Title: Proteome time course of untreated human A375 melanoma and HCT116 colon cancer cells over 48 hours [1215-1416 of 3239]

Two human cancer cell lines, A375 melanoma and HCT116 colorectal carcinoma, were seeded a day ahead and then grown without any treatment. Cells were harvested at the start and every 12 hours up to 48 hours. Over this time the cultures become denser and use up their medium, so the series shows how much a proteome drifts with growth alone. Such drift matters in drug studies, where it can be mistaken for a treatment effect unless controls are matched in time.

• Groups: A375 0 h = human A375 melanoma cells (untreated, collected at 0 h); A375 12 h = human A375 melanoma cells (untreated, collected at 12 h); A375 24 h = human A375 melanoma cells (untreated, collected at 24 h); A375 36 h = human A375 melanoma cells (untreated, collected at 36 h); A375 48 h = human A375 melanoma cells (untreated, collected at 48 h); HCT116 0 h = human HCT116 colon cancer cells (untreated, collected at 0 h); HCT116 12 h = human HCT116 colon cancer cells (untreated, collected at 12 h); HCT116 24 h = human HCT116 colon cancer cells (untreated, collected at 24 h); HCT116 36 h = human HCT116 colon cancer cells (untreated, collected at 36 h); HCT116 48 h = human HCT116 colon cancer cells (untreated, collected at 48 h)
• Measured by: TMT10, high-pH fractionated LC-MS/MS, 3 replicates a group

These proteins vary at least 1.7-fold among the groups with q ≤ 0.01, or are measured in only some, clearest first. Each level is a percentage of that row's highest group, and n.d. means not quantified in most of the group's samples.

Gene,Name,A375 0 h,A375 12 h,A375 24 h,A375 36 h,A375 48 h,HCT116 0 h,HCT116 12 h,HCT116 24 h,HCT116 36 h,HCT116 48 h
RPS6KA4,Ribosomal protein S6 kinase alpha-4,61,58,54,46,43,89,100,99,98,93
SDHB,"Succinate dehydrogenase [ubiquinone] iron-sulfur subunit, mitochondrial",48,51,60,64,80,67,69,84,89,100
NRGN,Neurogranin,70,86,100,81,73,35,39,40,46,53
OSER1,Oxidative stress-responsive serine-rich protein 1,100,75,66,56,44,38,41,39,37,37
RCOR3,REST corepressor 3,90,94,100,93,91,45,48,51,55,59
ACSS2,"Acetyl-coenzyme A synthetase, cytoplasmic",53,52,61,74,100,44,41,40,43,47
GPC4,Glypican-4,37,40,37,42,47,74,82,87,93,100
DUSP9,Dual specificity protein phosphatase 9,70,54,41,41,39,100,87,74,76,70
TNFRSF12A,Tumor necrosis factor receptor superfamily member 12A,100,77,59,52,44,87,88,65,53,39
MAFF,Transcription factor MafF,100,73,64,60,53,72,69,43,43,42
APOBEC3C,DNA dC->dU-editing enzyme APOBEC-3C,47,58,80,70,65,54,59,72,81,100
ALAD,Delta-aminolevulinic acid dehydratase,85,83,89,93,100,63,48,34,39,42
OASL,2'-5'-oligoadenylate synthase-like protein,20,26,28,35,23,72,78,78,97,100
RPL11,Large ribosomal subunit protein uL5,43,60,26,26,29,100,26,46,22,26
C6orf89,Bombesin receptor-activated protein C6orf89,73,53,43,40,39,100,89,66,68,66
SPTBN2,"Spectrin beta chain, non-erythrocytic 2",100,79,82,93,90,91,63,43,52,46
SPTLC2,Serine palmitoyltransferase 2,56,55,55,53,52,89,96,100,94,94
FASTKD2,"FAST kinase domain-containing protein 2, mitochondrial",72,65,61,57,50,98,100,95,91,82
SP110,Sp110 nuclear body protein,92,69,54,51,45,100,59,34,39,36
CNTNAP1,Contactin-associated protein 1,84,75,76,85,100,61,37,25,28,29
UBE2O,(E3-independent) E2 ubiquitin-conjugating enzyme,60,59,56,53,53,92,87,93,99,100
FBXO30,F-box only protein 30,63,59,56,56,50,97,95,100,98,84
MRTFB,Myocardin-related transcription factor B,46,47,50,49,47,74,78,87,92,100
HSDL2,Hydroxysteroid dehydrogenase-like protein 2,77,81,98,93,100,46,47,55,59,62
TLK1,Serine/threonine-protein kinase tousled-like 1,44,46,58,55,58,75,81,97,100,96
DBNL,Drebrin-like protein,79,83,95,95,100,53,55,58,61,61
MID1IP1,Mid1-interacting protein 1,54,53,52,47,48,84,99,100,96,84
CRTC1,CREB-regulated transcription coactivator 1,73,83,97,100,99,43,45,44,46,51
RTTN,Rotatin,54,57,51,48,49,89,91,90,95,100
FANCA,Fanconi anemia group A protein,59,54,43,50,45,96,100,91,92,91
PLEKHG2,Pleckstrin homology domain-containing family G member 2,59,62,70,87,100,35,44,46,39,51
PCGF1,Polycomb group RING finger protein 1,100,93,89,91,91,52,46,40,44,37
ID1,DNA-binding protein inhibitor ID-1,55,52,52,54,56,72,80,96,100,98
CDC6,Cell division control protein 6 homolog,74,65,62,47,40,96,100,96,93,72
CCPG1,Cell cycle progression protein 1,97,100,94,86,78,46,45,48,48,43
SCARB2,Lysosome membrane protein 2,58,62,75,83,100,37,36,38,40,45
IQGAP3,Ras GTPase-activating-like protein IQGAP3,100,95,83,75,67,64,59,54,54,50
H1-4,Histone H1.4,30,36,33,61,12,72,14,100,13,67
BDH1,"D-beta-hydroxybutyrate dehydrogenase, mitochondrial",39,42,40,41,46,67,71,82,88,100
UGDH,UDP-glucose 6-dehydrogenase,55,53,63,65,67,80,85,95,98,100
POLRMT,"DNA-directed RNA polymerase, mitochondrial",53,42,38,39,39,100,92,94,93,86
BAK1,Bcl-2 homologous antagonist/killer,93,97,100,99,98,55,58,51,54,49
CD46,Membrane cofactor protein,61,62,65,59,52,87,90,100,98,98
MCM10,Protein MCM10 homolog,76,66,60,51,50,99,98,100,94,81
GGT7,Glutathione hydrolase 7,65,69,77,88,100,42,38,39,43,45
LZTS1,Leucine zipper putative tumor suppressor 1,75,86,100,88,88,47,40,46,49,49
SRXN1,Sulfiredoxin-1,55,48,48,40,31,75,91,100,92,84
DBN1,Drebrin,47,48,51,55,58,87,80,94,78,100
SERPINB1,Leukocyte elastase inhibitor,44,44,46,51,62,79,78,70,76,100
RNF141,RING finger protein 141,42,39,35,39,40,100,93,87,86,82
ESPL1,Separin,100,81,63,53,44,77,71,66,63,57
CA13,Carbonic anhydrase 13,41,42,42,41,46,86,100,93,93,94
ZNF106,Zinc finger protein 106,100,94,82,69,59,50,47,50,51,49
SLC20A2,Sodium-dependent phosphate transporter 2,45,50,59,59,65,88,87,98,100,93
MAGEA3,Melanoma-associated antigen 3,100,94,79,74,57,36,38,38,39,38
BPNT1,"3'(2'),5'-bisphosphate nucleotidase 1",68,75,92,100,97,47,45,49,51,53
UNK,RING finger protein unkempt homolog,50,53,63,68,77,71,77,84,92,100
FANCG,Fanconi anemia group G protein,62,55,53,50,46,94,96,100,97,92
FAR1,Fatty acyl-CoA reductase 1,43,42,51,58,60,51,53,63,75,100
CBR4,3-oxoacyl-[acyl-carrier-protein] reductase,32,31,34,40,53,66,74,68,76,100
HIP1,Huntingtin-interacting protein 1,80,78,83,87,100,58,53,50,56,62
DHRS7,Dehydrogenase/reductase SDR family member 7,38,37,41,43,54,81,86,83,89,100
ADD1,Alpha-adducin,91,96,89,100,96,38,39,47,53,58
ITGA6,Integrin alpha-6,65,72,74,66,52,93,94,100,92,86
CACNA2D1,Voltage-dependent calcium channel subunit alpha-2/delta-1,56,60,72,76,100,38,48,27,28,27
NIBAN2,Protein Niban 2,86,88,98,100,91,52,50,52,53,54
WDR76,WD repeat-containing protein 76,62,55,44,41,39,100,81,74,74,67
SULF2,Extracellular sulfatase Sulf-2,81,91,100,90,76,38,41,30,37,47
ARPIN,Arpin,73,78,88,89,100,51,53,52,58,60
DYNC2I1,Cytoplasmic dynein 2 intermediate chain 1,58,63,80,91,100,40,33,43,44,49
MET,Hepatocyte growth factor receptor,55,48,39,39,34,95,100,87,86,90
ROR2,Tyrosine-protein kinase transmembrane receptor ROR2,32,28,25,27,23,100,85,91,99,100
ERLEC1,Endoplasmic reticulum lectin 1,74,80,92,93,100,48,53,50,52,54
STXBP4,Syntaxin-binding protein 4,59,61,54,49,47,93,94,94,100,96
GRK6,G protein-coupled receptor kinase 6,53,52,44,48,55,85,92,97,100,90
ZDHHC6,Palmitoyltransferase ZDHHC6,31,32,35,34,36,90,88,100,94,89
ACYP2,Acylphosphatase-2,45,51,63,64,69,75,85,94,94,100
RAVER2,Ribonucleoprotein PTB-binding 2,48,50,56,52,58,73,81,94,100,99
P3H3,Prolyl 3-hydroxylase 3,89,85,88,91,100,54,44,48,47,47
TTYH3,Protein tweety homolog 3,63,78,85,94,100,35,40,56,50,56
AEN,Apoptosis-enhancing nuclease,100,76,65,50,37,55,59,45,43,35
NAPRT,Nicotinate phosphoribosyltransferase,44,44,45,47,55,80,78,78,83,100
DERA,Deoxyribose-phosphate aldolase,79,76,86,91,100,49,46,49,52,54
FRG1,Protein FRG1,96,100,91,84,75,55,58,62,59,53
TTC12,Tetratricopeptide repeat protein 12,73,53,40,41,34,100,83,58,62,54
SLC25A44,Solute carrier family 25 member 44,85,84,86,88,100,51,51,45,49,44
ARRB1,Beta-arrestin-1,45,51,72,78,88,58,65,74,80,100
SLIRP,"SRA stem-loop-interacting RNA-binding protein, mitochondrial",59,56,53,54,57,100,97,98,95,95
FARSB,Phenylalanine--tRNA ligase beta subunit,49,50,54,50,52,89,84,100,90,92
RAB17,Ras-related protein Rab-17,33,32,39,49,70,76,81,90,91,100
GPHN,Gephyrin,56,56,55,57,58,96,98,100,100,96
L3MBTL3,Lethal(3)malignant brain tumor-like protein 3,37,40,41,42,45,71,69,77,92,100
HK2,Hexokinase-2,100,100,92,91,81,57,61,55,51,44
CPT1A,"Carnitine O-palmitoyltransferase 1, liver isoform",57,58,57,57,62,97,100,100,97,91
EXD2,Exonuclease 3'-5' domain-containing protein 2,52,48,50,54,71,79,76,80,87,100
FREM2,FRAS1-related extracellular matrix protein 2,65,62,70,77,100,32,31,17,25,20
ANGPTL2,Angiopoietin-related protein 2,87,92,98,100,99,36,36,35,33,38
HPCAL1/HPCA,Hippocalcin-like protein 1,64,81,59,100,60,32,34,33,30,28
SYTL5,Synaptotagmin-like protein 5,47,49,59,71,100,20,16,14,14,14
CUX1,Homeobox protein cut-like 1,77,74,79,83,100,55,54,54,56,59
TRIM21,E3 ubiquitin-protein ligase TRIM21,66,61,51,48,50,96,94,82,86,100
PAAT,ATPase PAAT,63,49,43,42,46,100,87,85,82,77
CTBS,Di-N-acetylchitobiase,39,45,55,60,81,68,69,79,89,100
RNF139,E3 ubiquitin-protein ligase RNF139,40,44,53,50,53,72,80,100,96,97
PDCD2,Programmed cell death protein 2,59,54,45,40,37,100,100,87,85,74
SIRT5,"NAD-dependent protein deacylase sirtuin-5, mitochondrial",89,57,28,31,28,100,63,47,52,50
ZCCHC2,Zinc finger CCHC domain-containing protein 2,47,44,51,40,45,93,100,97,92,83
CRAT,Carnitine O-acetyltransferase,56,48,53,68,100,39,37,40,46,52
PDRG1,p53 and DNA damage-regulated protein 1,62,61,57,55,59,92,100,98,99,89
AEBP1,Adipocyte enhancer-binding protein 1,54,56,70,78,100,39,40,33,40,47
ECT2,Protein ECT2,77,60,53,47,45,100,97,91,87,80
HSP90AA1,Heat shock protein HSP 90-alpha,45,49,49,46,42,75,63,100,79,94
LYRM1,LYR motif-containing protein 1,44,47,48,51,48,62,68,80,87,100
RHOT2,Mitochondrial Rho GTPase 2,85,81,88,89,100,54,53,45,46,45
MRPS23,Small ribosomal subunit protein mS23,58,56,55,54,58,98,95,98,100,93
PHLDB1,Pleckstrin homology-like domain family B member 1,82,80,80,85,100,47,47,44,48,51
TSR3,18S rRNA aminocarboxypropyltransferase,86,82,64,49,40,93,100,90,83,63
ATAD5,ATPase family AAA domain-containing protein 5,100,97,87,75,65,51,50,52,50,48
DNMBP,Dynamin-binding protein,64,60,60,56,57,91,98,100,96,91
JUN,Transcription factor Jun,100,69,49,39,36,85,72,47,47,47
TRIM2,Tripartite motif-containing protein 2,56,58,69,82,100,43,44,37,44,57
GCA,Grancalcin,50,47,46,46,52,83,71,78,86,100
PPA1,Inorganic pyrophosphatase,47,47,45,44,44,87,95,100,87,96
CYC1,"Cytochrome c1, heme protein, mitochondrial",43,50,61,60,63,63,75,91,98,100
F10,Coagulation factor X,72,61,36,32,32,100,91,42,38,33
SSX2,Protein SSX2,97,100,85,65,44,22,22,19,18,18
KIF21A,Kinesin-like protein KIF21A,53,52,52,52,56,92,94,95,99,100
HSPD1,"60 kDa heat shock protein, mitochondrial",44,46,46,44,43,86,68,100,65,87
OGDHL,"2-oxoglutarate dehydrogenase-like, mitochondrial",31,25,31,29,31,63,59,66,70,100
ELFN2,Protein phosphatase 1 regulatory subunit 29,37,44,31,36,33,93,100,95,80,88
NECTIN3,Nectin-3,45,50,49,49,46,78,84,100,100,96
UBE2T,Ubiquitin-conjugating enzyme E2 T,100,92,73,58,39,63,64,64,62,54
OSBP2,Oxysterol-binding protein 2,37,39,38,38,40,82,95,91,100,98
SELENOS,Selenoprotein S,65,65,56,48,43,96,100,90,80,66
ZNF280C,Zinc finger protein 280C,65,56,51,48,47,99,100,94,96,88
HMOX1,Heme oxygenase 1,85,74,55,41,32,94,100,98,92,89
SNX33,Sorting nexin-33,35,39,100,74,81,24,24,34,67,67
ZNF317,Zinc finger protein 317,44,49,60,55,61,75,90,93,100,94
ESCO1,N-acetyltransferase ESCO1,73,69,51,46,42,100,88,67,54,41
WIPI1,WD repeat domain phosphoinositide-interacting protein 1,24,32,51,67,100,30,32,41,40,49
NDUFB8,"NADH dehydrogenase [ubiquinone] 1 beta subcomplex subunit 8, mitochondrial",36,52,79,80,100,40,57,83,87,91
MCMBP,Mini-chromosome maintenance complex-binding protein,71,72,64,54,46,87,93,100,90,81
NPEPL1,Probable aminopeptidase NPEPL1,64,63,80,79,100,41,41,43,47,50
DCPS,m7GpppX diphosphatase,84,82,86,89,100,52,49,40,43,44
EEF2KMT,Protein-lysine N-methyltransferase EEF2KMT,66,55,50,49,46,100,95,80,75,69
PAFAH1B3,Platelet-activating factor acetylhydrolase IB subunit alpha1,55,56,52,53,55,86,88,82,86,100
DENR,Density-regulated protein,83,90,100,98,100,54,56,63,62,61
GPC6,Glypican-6,70,78,85,91,100,34,27,21,21,23
SNUPN,Snurportin-1,61,77,100,93,99,46,55,68,69,67
RAD51AP1,RAD51-associated protein 1,100,82,66,54,43,70,65,62,64,58
RABEP2,Rab GTPase-binding effector protein 2,99,100,84,85,88,57,59,44,51,50
STBD1,Starch-binding domain-containing protein 1,57,56,51,52,47,91,88,87,91,100
KAZN,Kazrin,55,44,44,52,47,87,100,93,91,92
EHD1,EH domain-containing protein 1,100,97,96,88,72,55,53,49,50,48
ADAT1,tRNA-specific adenosine deaminase 1,87,90,100,93,97,48,50,50,49,51
ARFGEF1,Brefeldin A-inhibited guanine nucleotide-exchange protein 1,87,85,91,94,100,60,51,52,53,54
CIRBP,Cold-inducible RNA-binding protein,55,52,62,61,65,92,92,97,100,91
METAP1D,"Methionine aminopeptidase 1D, mitochondrial",70,42,21,24,23,100,70,38,47,43
DCTPP1,dCTP pyrophosphatase 1,61,57,48,47,46,92,100,87,87,81
MTPN,Myotrophin,88,53,100,74,90,66,44,42,37,52
RTKN,Rhotekin,46,40,54,47,45,100,99,91,89,87
SPTLC1,Serine palmitoyltransferase 1,64,63,57,51,50,92,95,100,93,92
ENOSF1,Mitochondrial enolase superfamily member 1,47,47,46,46,48,88,100,97,98,93
NR3C1,Glucocorticoid receptor,100,98,100,94,95,45,42,43,44,41
DNAJB4,DnaJ homolog subfamily B member 4,50,51,47,46,45,95,93,100,97,93
CBFA2T2,Protein CBFA2T2,51,79,44,27,41,94,100,72,48,33
ARHGAP1,Rho GTPase-activating protein 1,92,95,100,99,97,56,55,52,53,50
MAP2K4,Dual specificity mitogen-activated protein kinase kinase 4,54,51,52,52,55,88,93,96,100,95
RRP36,Ribosomal RNA processing protein 36 homolog,74,71,65,54,51,95,98,100,94,87
ARAP3,"Arf-GAP with Rho-GAP domain, ANK repeat and PH domain-containing protein 3",73,75,80,85,100,49,46,45,49,51
MTHFD2,"Bifunctional methylenetetrahydrofolate dehydrogenase/cyclohydrolase, mitochondrial",52,47,43,37,31,95,91,100,87,79
MYO18A,Unconventional myosin-XVIIIa,76,82,92,96,100,59,56,56,59,63
PCDHGA10/PCDHGA4,Protocadherin gamma-A10,73,82,88,92,100,27,42,47,46,42
WDR45B,WD repeat domain phosphoinositide-interacting protein 3,69,61,50,51,48,100,97,90,87,81
ARHGAP10,Rho GTPase-activating protein 10,56,56,56,53,60,88,91,94,98,100
SRGAP1,SLIT-ROBO Rho GTPase-activating protein 1,61,59,57,52,50,84,94,100,100,97
MMP14,Matrix metalloproteinase-14,91,85,89,91,100,56,51,44,45,47
HGFAC,Hepatocyte growth factor activator serine protease,47,61,47,37,45,79,100,52,47,44
TACC3,Transforming acidic coiled-coil-containing protein 3,81,68,60,53,49,100,100,89,86,75
TFB2M,"Dimethyladenosine transferase 2, mitochondrial",100,96,96,89,77,63,60,55,54,49
HLTF,Helicase-like transcription factor,54,54,58,58,64,74,80,88,96,100
TSN,Translin,50,53,51,52,54,86,96,100,100,97
CTSB,Cathepsin B,41,53,71,82,100,43,53,69,78,99
TAPT1,Transmembrane anterior posterior transformation protein 1 homolog,68,85,78,88,100,42,40,41,42,41
TPX2,Targeting protein for Xklp2,81,64,59,52,50,100,92,87,80,70
GOT1,"Aspartate aminotransferase, cytoplasmic",44,47,50,49,51,81,90,100,86,92
ZNF277,Zinc finger protein 277,48,51,47,46,36,86,100,96,94,81
SHPK,Sedoheptulokinase,62,57,52,52,52,99,100,96,97,93
DARS2,"Aspartate--tRNA ligase, mitochondrial",82,79,78,84,100,56,52,51,51,48
PUM3,Pumilio homolog 3,100,95,97,84,78,63,61,62,60,56
TGOLN2,Trans-Golgi network integral membrane protein 2,100,85,92,81,76,53,52,49,46,46
SPDL1,Protein Spindly,100,86,71,58,48,70,63,58,55,50
ABCD4,Lysosomal cobalamin transporter ABCD4,73,78,87,93,100,47,43,44,45,46
MADD,MAP kinase-activating death domain protein,91,95,98,99,100,64,61,54,56,57
STEAP3,Metalloreductase STEAP3,44,40,37,42,43,87,87,86,91,100
COX7A2L,"Cytochrome c oxidase subunit 7A2-like, mitochondrial",45,53,70,68,80,46,61,82,81,100
COL4A1,Collagen alpha-1(IV) chain,100,80,85,89,99,23,25,19,23,20
UBE2H,Ubiquitin-conjugating enzyme E2 H,46,47,50,47,44,78,84,95,96,100
CD47,Leukocyte surface antigen CD47,87,85,90,95,100,52,53,56,59,61
PRKAR2B,cAMP-dependent protein kinase type II-beta regulatory subunit,68,66,74,86,100,41,38,38,43,50
PDIA4,Protein disulfide-isomerase A4,50,55,71,77,83,64,75,93,88,100
CHAF1B,Chromatin assembly factor 1 subunit B,70,70,62,54,49,100,100,96,97,92